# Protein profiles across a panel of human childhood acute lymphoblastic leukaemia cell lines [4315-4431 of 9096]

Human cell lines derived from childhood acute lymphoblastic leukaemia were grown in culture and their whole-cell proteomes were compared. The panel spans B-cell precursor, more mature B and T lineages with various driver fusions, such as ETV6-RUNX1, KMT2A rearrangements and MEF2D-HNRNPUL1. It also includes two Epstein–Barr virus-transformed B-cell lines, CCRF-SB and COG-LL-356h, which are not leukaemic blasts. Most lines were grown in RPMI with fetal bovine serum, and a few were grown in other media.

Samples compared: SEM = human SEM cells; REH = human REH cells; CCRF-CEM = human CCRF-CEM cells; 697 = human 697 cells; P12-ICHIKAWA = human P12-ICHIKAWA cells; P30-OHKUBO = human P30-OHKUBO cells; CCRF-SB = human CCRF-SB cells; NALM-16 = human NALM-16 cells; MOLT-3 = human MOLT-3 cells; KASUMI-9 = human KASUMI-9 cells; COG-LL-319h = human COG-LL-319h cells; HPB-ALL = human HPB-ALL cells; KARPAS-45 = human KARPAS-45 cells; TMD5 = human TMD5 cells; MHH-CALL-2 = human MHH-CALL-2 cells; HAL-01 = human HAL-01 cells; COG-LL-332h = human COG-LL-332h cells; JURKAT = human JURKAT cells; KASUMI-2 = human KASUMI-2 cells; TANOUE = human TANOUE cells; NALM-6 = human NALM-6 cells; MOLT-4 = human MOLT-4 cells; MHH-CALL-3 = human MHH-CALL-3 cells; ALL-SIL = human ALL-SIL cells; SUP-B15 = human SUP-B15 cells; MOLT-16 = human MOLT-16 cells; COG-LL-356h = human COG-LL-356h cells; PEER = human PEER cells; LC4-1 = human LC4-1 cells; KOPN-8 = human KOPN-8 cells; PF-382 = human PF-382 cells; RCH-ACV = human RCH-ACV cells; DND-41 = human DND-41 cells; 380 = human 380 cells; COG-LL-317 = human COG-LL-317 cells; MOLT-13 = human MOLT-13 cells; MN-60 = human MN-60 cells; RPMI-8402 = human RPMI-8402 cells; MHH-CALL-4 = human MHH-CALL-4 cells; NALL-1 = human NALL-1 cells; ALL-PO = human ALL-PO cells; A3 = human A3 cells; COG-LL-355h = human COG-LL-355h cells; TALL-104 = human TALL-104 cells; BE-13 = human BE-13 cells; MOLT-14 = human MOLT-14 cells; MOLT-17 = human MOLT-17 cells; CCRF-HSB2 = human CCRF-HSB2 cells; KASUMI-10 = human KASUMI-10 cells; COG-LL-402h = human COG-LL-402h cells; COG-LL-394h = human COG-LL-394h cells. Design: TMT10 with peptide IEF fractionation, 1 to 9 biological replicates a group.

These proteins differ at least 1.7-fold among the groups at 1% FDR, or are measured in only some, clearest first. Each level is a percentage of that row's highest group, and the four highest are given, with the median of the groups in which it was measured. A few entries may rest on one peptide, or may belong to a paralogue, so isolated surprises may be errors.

gene,name,levels
OSTM1,Osteopetrosis-associated transmembrane protein 1,"COG-LL-355h (100), TALL-104 (93), CCRF-HSB2 (67), PF-382 (62), median of 51 (45)"
HIBCH,"3-hydroxyisobutyryl-CoA hydrolase, mitochondrial","BE-13 (100), KASUMI-9 (86), PEER (84), P30-OHKUBO (83), median of 51 (62)"
GTF3C3,General transcription factor 3C polypeptide 3,"HPB-ALL (100), MOLT-13 (99), A3 (99), COG-LL-332h (99), median of 51 (79)"
METTL16,RNA N(6)-adenosine-methyltransferase METTL16,"MN-60 (100), P30-OHKUBO (91), COG-LL-394h (88), COG-LL-355h (77), median of 51 (63)"
TCP11L1,T-complex protein 11-like protein 1,"CCRF-HSB2 (100), JURKAT (98), TALL-104 (97), KARPAS-45 (96), median of 51 (68)"
CHAMP1,Chromosome alignment-maintaining phosphoprotein 1,"MN-60 (100), TANOUE (85), 380 (79), MHH-CALL-4 (75), median of 51 (65)"
HMX3,Homeobox protein HMX3,"COG-LL-356h (100), SEM (99), HAL-01 (86), CCRF-HSB2 (86), median of 49 (35)"
RCOR3,REST corepressor 3,"COG-LL-394h (100), HPB-ALL (83), COG-LL-402h (80), SUP-B15 (80), median of 51 (60)"
SLC22A23,Solute carrier family 22 member 23,"ALL-PO (100), CCRF-SB (84), 697 (46), CCRF-CEM (44), median of 27 (16)"
GSR,"Glutathione reductase, mitochondrial","TALL-104 (100), ALL-SIL (79), MOLT-3 (78), MN-60 (76), median of 51 (57)"
SLC20A2,Sodium-dependent phosphate transporter 2,"TALL-104 (100), P12-ICHIKAWA (82), COG-LL-317 (80), SUP-B15 (74), median of 51 (53)"
PKN2,Serine/threonine-protein kinase N2,"COG-LL-355h (100), TANOUE (99), SEM (98), NALL-1 (98), median of 51 (81)"
CAMKK2,Calcium/calmodulin-dependent protein kinase kinase 2,"ALL-PO (100), 697 (83), HAL-01 (77), MOLT-14 (75), median of 51 (61)"
ADAM17,Disintegrin and metalloproteinase domain-containing protein 17,"TANOUE (100), MN-60 (82), KASUMI-10 (80), TALL-104 (74), median of 51 (58)"
MBNL3,muscleblind like splicing regulator 3,"KOPN-8 (100), DND-41 (100), COG-LL-402h (97), COG-LL-394h (93), median of 51 (63)"
NDUFB8,"NADH dehydrogenase [ubiquinone] 1 beta subcomplex subunit 8, mitochondrial","COG-LL-402h (100), MHH-CALL-4 (99), CCRF-HSB2 (95), COG-LL-355h (95), median of 51 (71)"
XXYLT1,Xyloside xylosyltransferase 1,"PEER (100), RPMI-8402 (93), COG-LL-332h (88), HPB-ALL (81), median of 51 (58)"
PLD5,Inactive phospholipase D5,"KARPAS-45 (100), A3 (12), TALL-104 (9), MHH-CALL-2 (8), median of 14 (7)"
LMNB1,Lamin-B1,"COG-LL-394h (100), COG-LL-319h (90), 380 (89), COG-LL-355h (84), median of 51 (70)"
NAB2,NGFI-A-binding protein 2,"TMD5 (100), MHH-CALL-2 (90), SEM (86), LC4-1 (82), median of 51 (52)"
MTIF3,"Translation initiation factor IF-3, mitochondrial","SEM (100), KASUMI-10 (71), MHH-CALL-4 (70), TMD5 (67), median of 51 (48)"
HSPA14,Heat shock 70 kDa protein 14,"MOLT-4 (100), A3 (99), JURKAT (96), TANOUE (94), median of 51 (69)"
AFG2A,ATPase family gene 2 protein homolog A,"KARPAS-45 (100), JURKAT (97), A3 (91), MOLT-4 (86), median of 51 (65)"
AKIP1,A-kinase-interacting protein 1,"A3 (100), COG-LL-394h (89), COG-LL-317 (83), MOLT-16 (83), median of 51 (63)"
SLC22A16,Solute carrier family 22 member 16,"COG-LL-394h (100), MHH-CALL-4 (70), COG-LL-355h (55), MHH-CALL-2 (52), median of 28 (16)"
PTPN18,Tyrosine-protein phosphatase non-receptor type 18,"NALM-16 (100), SUP-B15 (56), LC4-1 (54), HPB-ALL (52), median of 38 (23)"
SEZ6L2,Seizure 6-like protein 2,"A3 (100), RPMI-8402 (37), TALL-104 (7), ALL-PO (6), median of 15 (5)"
SH3GL1,Endophilin-A2,"TALL-104 (100), CCRF-SB (96), COG-LL-356h (89), KOPN-8 (81), median of 51 (60)"
SAYSD1,SAYSVFN motif domain containing 1,"A3 (100), HPB-ALL (96), TALL-104 (84), P12-ICHIKAWA (81), median of 41 (38)"
FERRY3,Ferry endosomal RAB5 effector complex subunit 3,"P30-OHKUBO (100), COG-LL-402h (97), NALM-16 (92), LC4-1 (90), median of 51 (65)"
TSPAN3,Tetraspanin-3,"697 (100), COG-LL-402h (84), MHH-CALL-2 (77), COG-LL-355h (66), median of 51 (40)"
OXLD1,Oxidoreductase-like domain-containing protein 1,"COG-LL-355h (100), MN-60 (94), ALL-SIL (92), KARPAS-45 (86), median of 51 (54)"
SOX13,Transcription factor SOX-13,"MOLT-17 (100), MOLT-16 (68), HAL-01 (67), 697 (64), median of 32 (17)"
MAST4,Microtubule-associated serine/threonine-protein kinase 4,"MOLT-13 (100), PEER (82), BE-13 (69), COG-LL-317 (69), median of 51 (37)"
KTN1,Kinectin,"NALM-16 (100), P30-OHKUBO (95), LC4-1 (93), KASUMI-9 (88), median of 51 (57)"
CALD1,Caldesmon,"697 (100), RCH-ACV (76), KASUMI-2 (58), COG-LL-402h (19), median of 27 (8)"
ERICH5,Glutamate-rich protein 5,"JURKAT (100), COG-LL-356h (85), COG-LL-317 (85), A3 (56), median of 50 (8)"
SLC41A1,Solute carrier family 41 member 1,"COG-LL-402h (100), SUP-B15 (83), MHH-CALL-3 (68), P30-OHKUBO (66), median of 51 (45)"
PYGM,"Glycogen phosphorylase, muscle form","ALL-PO (100), KASUMI-10 (71), TANOUE (68), MOLT-3 (24), median of 48 (14)"
TMEM134,transmembrane protein 134,"P12-ICHIKAWA (100), MOLT-14 (89), COG-LL-394h (83), MOLT-13 (77), median of 51 (48)"
KCTD2,BTB/POZ domain-containing protein KCTD2,"ALL-SIL (100), MOLT-4 (91), KASUMI-2 (88), JURKAT (85), median of 51 (50)"
ALDH16A1,Aldehyde dehydrogenase family 16 member A1,"COG-LL-402h (100), KASUMI-10 (92), COG-LL-394h (88), COG-LL-355h (87), median of 51 (66)"
SAMD9,Sterile alpha motif domain-containing protein 9,"TALL-104 (100), MOLT-3 (91), COG-LL-402h (85), DND-41 (85), median of 51 (67)"
SCRN2,Secernin-2,"COG-LL-355h (100), TMD5 (81), PEER (72), TALL-104 (71), median of 51 (50)"
RMND1,Required for meiotic nuclear division protein 1 homolog,"KASUMI-10 (100), MN-60 (97), ALL-PO (95), ALL-SIL (73), median of 51 (54)"
DNAJC15,DnaJ homolog subfamily C member 15,"TANOUE (100), A3 (59), JURKAT (54), MOLT-17 (53), median of 51 (19)"
GPATCH4,G-patch domain containing 4,"TANOUE (100), MN-60 (84), ALL-PO (78), 697 (69), median of 51 (45)"
RNF220,E3 ubiquitin-protein ligase RNF220,"KOPN-8 (100), SEM (56), ALL-PO (56), KASUMI-10 (52), median of 51 (21)"
IDI1,Isopentenyl-diphosphate Delta-isomerase 1,"P30-OHKUBO (100), COG-LL-356h (91), MN-60 (90), 697 (89), median of 51 (70)"
NDUFB9,NADH dehydrogenase [ubiquinone] 1 beta subcomplex subunit 9,"COG-LL-402h (100), MHH-CALL-4 (88), COG-LL-355h (85), CCRF-HSB2 (85), median of 51 (67)"
SEMA6C,Semaphorin-6C,"KASUMI-9 (100), RCH-ACV (82), NALM-6 (79), SUP-B15 (70), median of 38 (28)"
TTC27,Tetratricopeptide repeat protein 27,"BE-13 (100), MN-60 (91), TANOUE (90), RPMI-8402 (87), median of 51 (58)"
THYN1,Thymocyte nuclear protein 1,"BE-13 (100), MOLT-14 (99), JURKAT (96), A3 (91), median of 51 (66)"
SARAF,Store-operated calcium entry-associated regulatory factor,"KASUMI-10 (100), ALL-SIL (90), SEM (87), RCH-ACV (86), median of 51 (50)"
RHEX,Regulator of hemoglobinization and erythroid cell expansion protein,"P12-ICHIKAWA (100), MOLT-16 (97), MOLT-17 (92), MOLT-13 (82), median of 38 (13)"
CNST,Consortin,"TMD5 (100), MN-60 (80), KASUMI-2 (80), SUP-B15 (75), median of 51 (56)"
TRPM7,transient receptor potential cation channel subfamily M member 7,"P30-OHKUBO (100), LC4-1 (98), MHH-CALL-2 (96), 697 (93), median of 51 (61)"
GARRE1,Granule associated Rac and RHOG effector protein 1,"KOPN-8 (100), MHH-CALL-2 (88), CCRF-CEM (85), NALM-16 (84), median of 51 (60)"
CASP7,Caspase-7,"380 (100), COG-LL-394h (92), NALM-6 (80), COG-LL-402h (80), median of 51 (63)"
IRAK1,Interleukin-1 receptor-associated kinase 1,"NALL-1 (100), KASUMI-10 (96), ALL-PO (75), MOLT-16 (68), median of 51 (49)"
ABTB1,Ankyrin repeat and BTB/POZ domain-containing protein 1,"PEER (100), MHH-CALL-4 (87), HPB-ALL (86), KOPN-8 (86), median of 51 (56)"
ARHGEF7,Rho guanine nucleotide exchange factor 7,"MN-60 (100), COG-LL-402h (94), KOPN-8 (94), P12-ICHIKAWA (89), median of 51 (67)"
SLC27A4,Long-chain fatty acid transport protein 4,"TALL-104 (100), KASUMI-10 (94), NALM-16 (88), MOLT-4 (87), median of 51 (67)"
SMC1B,Structural maintenance of chromosomes protein 1B,"JURKAT (100), RPMI-8402 (61), A3 (52), NALM-16 (42), median of 41 (12)"
ZFP1,ZFP1 zinc finger protein,"NALM-6 (100), PF-382 (94), RCH-ACV (91), MOLT-3 (88), median of 51 (67)"
RUFY1,RUN and FYVE domain containing 1,"NALL-1 (100), KARPAS-45 (84), RPMI-8402 (78), COG-LL-402h (59), median of 50 (37)"
UPF3B,Regulator of nonsense transcripts 3B,"NALL-1 (100), ALL-PO (98), KASUMI-10 (89), 380 (89), median of 51 (66)"
COX18,"Cytochrome c oxidase assembly protein COX18, mitochondrial","LC4-1 (100), CCRF-SB (96), PEER (96), COG-LL-356h (88), median of 51 (57)"
SPG11,Spatacsin,"CCRF-SB (100), COG-LL-356h (99), NALM-16 (95), TALL-104 (91), median of 51 (57)"
SMYD4,Protein-lysine N-methyltransferase SMYD4,"MOLT-13 (100), MOLT-14 (92), MOLT-17 (85), P12-ICHIKAWA (85), median of 51 (65)"
CTPS1,CTP synthase 1,"NALL-1 (100), SUP-B15 (86), HAL-01 (80), KASUMI-2 (78), median of 51 (62)"
STAG1,Cohesin subunit SA-1,"MOLT-14 (100), MOLT-13 (93), PEER (89), MHH-CALL-3 (86), median of 51 (65)"
SMARCD2,"SWI/SNF related, matrix associated, actin dependent regulator of chromatin, subfamily d, member 2","MOLT-13 (100), COG-LL-355h (82), KASUMI-10 (80), 380 (79), median of 51 (64)"
IVNS1ABP,Influenza virus NS1A-binding protein,"TALL-104 (100), MOLT-16 (85), HPB-ALL (79), MOLT-17 (78), median of 51 (49)"
ZNF189,Zinc finger protein 189,"MHH-CALL-3 (100), COG-LL-402h (81), RCH-ACV (78), REH (77), median of 51 (62)"
GCSAML,Germinal center-associated signaling and motility-like protein,"BE-13 (100), PEER (98), MOLT-16 (74), COG-LL-332h (42), median of 31 (12)"
VKORC1L1,vitamin K epoxide reductase complex subunit 1 like 1,"COG-LL-394h (100), COG-LL-355h (83), MHH-CALL-4 (65), PEER (62), median of 51 (47)"
FBXO9,F-box only protein 9,"HPB-ALL (100), PEER (88), MN-60 (83), NALM-6 (81), median of 51 (60)"
ST3GAL2,"CMP-N-acetylneuraminate-beta-galactosamide-alpha-2,3-sialyltransferase 2","CCRF-SB (100), COG-LL-356h (84), COG-LL-332h (84), COG-LL-317 (80), median of 51 (52)"
SETMAR,Histone-lysine N-methyltransferase SETMAR,"697 (100), 380 (90), RPMI-8402 (90), COG-LL-402h (81), median of 51 (67)"
CDH4,cadherin 4,"SUP-B15 (100), TMD5 (98), COG-LL-394h (68), MOLT-13 (24), median of 27 (13)"
AMER1,APC membrane recruitment protein 1,"KASUMI-9 (100), LC4-1 (96), SEM (85), NALM-16 (79), median of 51 (43)"
ZNF652,Zinc finger protein 652,"TALL-104 (100), MHH-CALL-4 (94), COG-LL-394h (93), COG-LL-355h (90), median of 51 (62)"
BATF,Basic leucine zipper transcriptional factor ATF-like,"COG-LL-356h (100), ALL-SIL (61), CCRF-SB (46), TALL-104 (38), median of 42 (13)"
EPB41L3,Band 4.1-like protein 3,"CCRF-SB (100), KASUMI-9 (66), MOLT-14 (56), COG-LL-355h (18), median of 23 (12)"
HADHB,"Trifunctional enzyme subunit beta, mitochondrial","MHH-CALL-4 (100), COG-LL-355h (97), KASUMI-10 (95), TALL-104 (93), median of 51 (63)"
KLF6,Krueppel-like factor 6,"TALL-104 (100), CCRF-HSB2 (93), DND-41 (90), ALL-SIL (83), median of 51 (24)"
RNF2,E3 ubiquitin-protein ligase RING2,"KASUMI-2 (100), SUP-B15 (99), 697 (91), NALL-1 (88), median of 51 (66)"
GSTM4,glutathione S-transferase mu 4,"KASUMI-9 (100), P12-ICHIKAWA (68), HAL-01 (64), ALL-PO (58), median of 51 (28)"
LYRM9,LYR motif-containing protein 9,"COG-LL-355h (100), RPMI-8402 (66), CCRF-SB (63), PF-382 (49), median of 36 (20)"
APEX1,DNA repair nuclease/redox regulator APEX1,"NALM-16 (100), MHH-CALL-4 (86), TMD5 (83), COG-LL-355h (80), median of 51 (59)"
PLA2G6,85/88 kDa calcium-independent phospholipase A2,"MOLT-3 (100), P12-ICHIKAWA (76), COG-LL-394h (63), HPB-ALL (62), median of 51 (47)"
C18orf32,UPF0729 protein C18orf32,"KARPAS-45 (100), HPB-ALL (100), COG-LL-332h (93), JURKAT (86), median of 51 (54)"
MGAT5,"Alpha-1,6-mannosylglycoprotein 6-beta-N-acetylglucosaminyltransferase A","COG-LL-317 (100), MOLT-16 (99), RCH-ACV (98), HPB-ALL (94), median of 51 (49)"
ZMIZ1,Zinc finger MIZ domain-containing protein 1,"REH (100), COG-LL-394h (82), MHH-CALL-4 (81), SUP-B15 (80), median of 51 (58)"
TNFRSF21,Tumor necrosis factor receptor superfamily member 21,"HPB-ALL (100), REH (69), COG-LL-332h (66), PEER (62), median of 35 (25)"
NCAPD3,Condensin-2 complex subunit D3,"PEER (100), KARPAS-45 (98), MOLT-3 (96), A3 (94), median of 51 (66)"
PCDH10,Protocadherin-10,"KOPN-8 (100), CCRF-CEM (26), PEER (16), MOLT-14 (15), median of 27 (10)"
PCGF1,Polycomb group RING finger protein 1,"COG-LL-394h (100), RPMI-8402 (99), COG-LL-319h (97), P12-ICHIKAWA (96), median of 51 (83)"
GLRX,Glutaredoxin-1,"COG-LL-355h (100), COG-LL-402h (84), NALL-1 (82), KASUMI-9 (80), median of 51 (56)"
THTPA,Thiamine-triphosphatase,"MN-60 (100), COG-LL-356h (94), NALM-16 (88), KASUMI-2 (85), median of 51 (53)"
ADPGK,ADP-dependent glucokinase,"KASUMI-10 (100), TALL-104 (75), MHH-CALL-2 (71), TMD5 (69), median of 51 (51)"
TTI1,TELO2-interacting protein 1 homolog,"MOLT-3 (100), P12-ICHIKAWA (97), MOLT-4 (91), A3 (86), median of 51 (69)"
NRSN2,Neurensin-2,"COG-LL-356h (100), HPB-ALL (70), CCRF-SB (64), 697 (45), median of 27 (24)"
ADNP,Activity-dependent neuroprotector homeobox protein,"COG-LL-402h (100), KASUMI-9 (98), RPMI-8402 (92), RCH-ACV (92), median of 51 (80)"
CACNB2,Voltage-dependent L-type calcium channel subunit beta-2,"COG-LL-394h (100), NALL-1 (77), TMD5 (30), COG-LL-355h (19), median of 29 (6)"
PARD6B,Partitioning defective 6 homolog beta,"JURKAT (100), TANOUE (92), RPMI-8402 (86), MOLT-4 (81), median of 51 (48)"
HNRNPUL2,Heterogeneous nuclear ribonucleoprotein U-like protein 2,"COG-LL-394h (100), COG-LL-355h (91), NALL-1 (90), MHH-CALL-4 (86), median of 51 (68)"
CDCA2,Cell division cycle-associated protein 2,"HPB-ALL (100), RPMI-8402 (99), MOLT-3 (84), RCH-ACV (84), median of 51 (60)"
JAKMIP2,Janus kinase and microtubule-interacting protein 2,"MOLT-13 (100), MOLT-14 (76), PF-382 (32), PEER (22), median of 36 (7)"
NTIA01000060.1,Atherin,"ALL-SIL (100), HPB-ALL (96), MHH-CALL-2 (94), NALL-1 (91), median of 51 (63)"
TFB1M,"Dimethyladenosine transferase 1, mitochondrial","697 (100), BE-13 (93), NALL-1 (91), MN-60 (91), median of 51 (70)"
ETFA,"Electron transfer flavoprotein subunit alpha, mitochondrial","KASUMI-10 (100), COG-LL-394h (91), LC4-1 (83), MHH-CALL-4 (82), median of 51 (59)"
PCNX1,Pecanex-like protein 1,"TALL-104 (100), CCRF-HSB2 (70), CCRF-SB (69), KARPAS-45 (68), median of 51 (43)"
PIGN,phosphatidylinositol glycan anchor biosynthesis class N,"MHH-CALL-2 (100), COG-LL-394h (97), SUP-B15 (94), NALM-16 (87), median of 51 (57)"
NFX1,Transcriptional repressor NF-X1,"KASUMI-10 (100), MN-60 (97), COG-LL-319h (89), MHH-CALL-2 (85), median of 51 (65)"
RPL22L1,ribosomal protein L22 like 1,"MOLT-3 (100), COG-LL-332h (99), MOLT-4 (89), CCRF-HSB2 (83), median of 51 (30)"